Metabolite profiles of tomato ovaries around fruit set in wild-type and procera Micro-Tom plants

Ovaries of wild-type Micro-Tom tomato and of the procera mutant were sampled from two days before flower opening to four days after, with and without pollination. Metabolites were measured by GC-TOF-MS. Procera carries a loss-of-function mutation in the tomato DELLA protein, which normally restrains gibberellin signalling, so the mutant behaves as if gibberellin were always present. Its ovaries can set fruit without pollination, whereas unpollinated wild-type ovaries normally stop growing.

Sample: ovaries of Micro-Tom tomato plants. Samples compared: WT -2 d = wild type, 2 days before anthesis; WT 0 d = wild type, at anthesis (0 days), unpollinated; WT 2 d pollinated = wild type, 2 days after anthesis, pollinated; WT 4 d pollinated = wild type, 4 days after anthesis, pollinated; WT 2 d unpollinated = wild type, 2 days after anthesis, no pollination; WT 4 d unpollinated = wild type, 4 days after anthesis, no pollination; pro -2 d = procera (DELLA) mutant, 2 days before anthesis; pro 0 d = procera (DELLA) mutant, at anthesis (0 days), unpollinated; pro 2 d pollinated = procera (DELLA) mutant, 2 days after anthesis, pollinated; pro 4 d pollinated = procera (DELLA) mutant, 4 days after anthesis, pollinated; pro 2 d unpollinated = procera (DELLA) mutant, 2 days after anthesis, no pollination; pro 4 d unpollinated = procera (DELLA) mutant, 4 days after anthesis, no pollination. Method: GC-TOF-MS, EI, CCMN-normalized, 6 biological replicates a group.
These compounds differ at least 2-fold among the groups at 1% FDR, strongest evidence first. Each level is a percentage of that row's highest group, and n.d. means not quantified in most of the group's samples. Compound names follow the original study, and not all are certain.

| compound | WT -2 d | WT 0 d | WT 2 d pollinated | WT 4 d pollinated | WT 2 d unpollinated | WT 4 d unpollinated | pro -2 d | pro 0 d | pro 2 d pollinated | pro 4 d pollinated | pro 2 d unpollinated | pro 4 d unpollinated |
| --- | --- | --- | --- | --- | --- | --- | --- | --- | --- | --- | --- | --- |
| Homoserine | 14 | 4 | 58 | 100 | 9 | <1 | 18 | 14 | 55 | 60 | 49 | 58 |
| Raffinose | 21 | 63 | 24 | <1 | 100 | 12 | 11 | 16 | 7 | <1 | 13 | <1 |
| Glucuronic acid | 41 | 15 | 96 | 89 | 25 | 3 | 72 | 38 | 87 | 100 | 99 | 91 |
| Galactinol | 69 | 95 | 37 | 7 | 100 | 25 | 63 | 62 | 24 | 8 | 20 | 6 |
| Xylose | 53 | 22 | 39 | 84 | 16 | 5 | 69 | 23 | 51 | 90 | 38 | 100 |
| 4-Aminobutyric acid | 38 | 26 | 72 | 95 | 29 | 9 | 43 | 40 | 75 | 100 | 77 | 98 |
| Shikimic acid | 51 | 16 | 86 | 100 | 30 | 10 | 45 | 23 | 51 | 59 | 58 | 54 |
| 3-Aminopiperidin-2-one | 28 | 8 | 39 | 100 | 11 | 18 | 34 | 11 | 24 | 50 | 21 | 75 |
| Threonic acid | 38 | 23 | 45 | 45 | 28 | 13 | 100 | 24 | 45 | 38 | 39 | 30 |
| beta-Alanine | 29 | 34 | 62 | 48 | 71 | 9 | 51 | 63 | 100 | 80 | 87 | 60 |
| Glycine | 18 | 21 | 44 | 78 | 16 | 11 | 37 | 18 | 48 | 93 | 50 | 100 |
| Cysteine | 21 | 19 | 54 | 81 | 35 | 17 | 28 | 27 | 56 | 89 | 55 | 100 |
| Phenylalanine | 31 | 37 | 26 | 20 | 68 | 100 | 24 | 25 | 23 | 14 | 20 | 22 |
| Ornithine | 36 | 11 | 48 | 100 | 16 | 24 | 32 | 22 | 38 | 64 | 30 | 65 |
| Saccharic acid | 84 | 82 | 37 | 29 | 79 | 28 | 100 | 89 | 40 | 27 | 35 | 21 |
| Glutamine | 66 | 26 | 41 | 100 | 45 | 11 | 71 | 33 | 45 | 72 | 37 | 86 |
| Tryptophan | 26 | 17 | 18 | 29 | 44 | 100 | 27 | 15 | 19 | 29 | 19 | 35 |
| Histidine | 22 | 14 | 39 | 100 | 32 | 46 | 27 | 16 | 39 | 69 | 34 | 82 |
| Lysine | 27 | 14 | 25 | 100 | 29 | 54 | 33 | 16 | 27 | 71 | 22 | 85 |
| Glycerol 3-phosphate | 37 | 51 | 100 | 21 | 99 | 24 | 36 | 43 | 54 | 25 | 56 | 23 |
| Pipecolic acid | 11 | 27 | 75 | 16 | 100 | 17 | 29 | 60 | 77 | 50 | 83 | 77 |
| Methionine | 29 | 35 | 100 | 42 | 55 | 19 | 26 | 25 | 58 | 38 | 39 | 60 |
| Stigmasterol | 81 | 80 | 18 | 14 | 100 | 52 | 62 | 39 | 9 | 10 | 12 | 12 |
| Tyrosine | 22 | 23 | 21 | 35 | 49 | 100 | 27 | 14 | 23 | 38 | 21 | 49 |
| alpha-Tocopherol | 58 | 76 | 38 | 15 | 100 | 77 | 54 | 55 | 37 | 17 | 31 | 10 |
| Fructose 6-phosphate | 66 | 59 | 99 | 100 | 81 | 27 | 74 | 59 | 83 | 76 | 76 | 71 |
| Phytol | 84 | 94 | 79 | 19 | 100 | 55 | 91 | 88 | 55 | 25 | 56 | 30 |
| Glucose 6-phosphate | 57 | 61 | 81 | 100 | 76 | 23 | 68 | 54 | 65 | 62 | 63 | 62 |
| 2-Oxoglutaric acid | 63 | 96 | 100 | 77 | 70 | 16 | 55 | 92 | 78 | 74 | 82 | 94 |
| Glyceric acid | 40 | 24 | 35 | 41 | 37 | 18 | 100 | 30 | 30 | 29 | 24 | 31 |
| beta-Sitosterol | 100 | 91 | 33 | 19 | 85 | 61 | 91 | 60 | 23 | 15 | 22 | 14 |
| Serotonin | 63 | 72 | 39 | 23 | 100 | 46 | 80 | 36 | 36 | 36 | 39 | 32 |
| Isoleucine | 48 | 31 | 61 | 96 | 43 | 56 | 45 | 32 | 58 | 98 | 48 | 100 |
| Proline | 9 | 22 | 100 | 39 | 46 | 8 | 9 | 37 | 69 | 51 | 65 | 54 |
| Threonine | 61 | 38 | 69 | 100 | 52 | 31 | 61 | 42 | 63 | 84 | 47 | 95 |
| Tryptamine | 43 | 53 | 58 | 54 | 84 | 77 | 44 | 46 | 83 | 100 | 71 | 96 |
| Alanine | 68 | 34 | 84 | 100 | 54 | 20 | 68 | 41 | 69 | 82 | 58 | 78 |
| Cystine | 72 | 60 | 83 | 100 | 89 | 28 | 75 | 56 | 71 | 67 | 64 | 59 |
| Glutamic acid | 100 | 67 | 74 | 65 | 75 | 34 | 95 | 60 | 60 | 80 | 40 | 59 |
| 1,3-Diaminopropane | 100 | 49 | 60 | 98 | 72 | 31 | 94 | 59 | 41 | 27 | 35 | 56 |
| Fructose | 67 | 53 | 59 | 99 | 67 | 22 | 96 | 62 | 79 | 99 | 59 | 100 |
| Gluconic acid | 77 | 49 | 72 | 46 | 100 | 42 | 75 | 53 | 50 | 54 | 51 | 61 |
| Arabinose | 94 | 65 | 58 | 69 | 100 | 55 | 73 | 51 | 50 | 65 | 36 | 48 |
| Nicotinic acid | 52 | 62 | 81 | 45 | 100 | 68 | 45 | 49 | 55 | 53 | 53 | 56 |
| Allantoin | 74 | 97 | 71 | 73 | 100 | 24 | 76 | 69 | 61 | 71 | 78 | 60 |
| Quercetin | 64 | 37 | 36 | 32 | 52 | 21 | 100 | 50 | 30 | 28 | 26 | 31 |
| Serine | 79 | 19 | 59 | 70 | 32 | 30 | 68 | 47 | 81 | 92 | 74 | 100 |
| Galacturonic acid | 55 | 47 | 47 | 70 | 59 | 20 | 100 | 43 | 44 | 51 | 42 | 91 |
| Phosphoric acid | 92 | 83 | 71 | 53 | 100 | 77 | 84 | 64 | 56 | 57 | 42 | 53 |
| Nicotianamine | 86 | 76 | 65 | 49 | 86 | 43 | 100 | 59 | 45 | 57 | 50 | 44 |

Glycine, cysteine, lysine, histidine, ornithine and glutamine peak four days after pollination in wild type. In procera they are similarly high at four days whether or not the flower was pollinated, which fits gibberellin-driven fruit set without fertilisation. Unpollinated wild-type ovaries at four days instead show the highest phenylalanine, tyrosine and tryptophan and the lowest hexose phosphates. This pattern is consistent with arrested ovaries that are breaking down protein.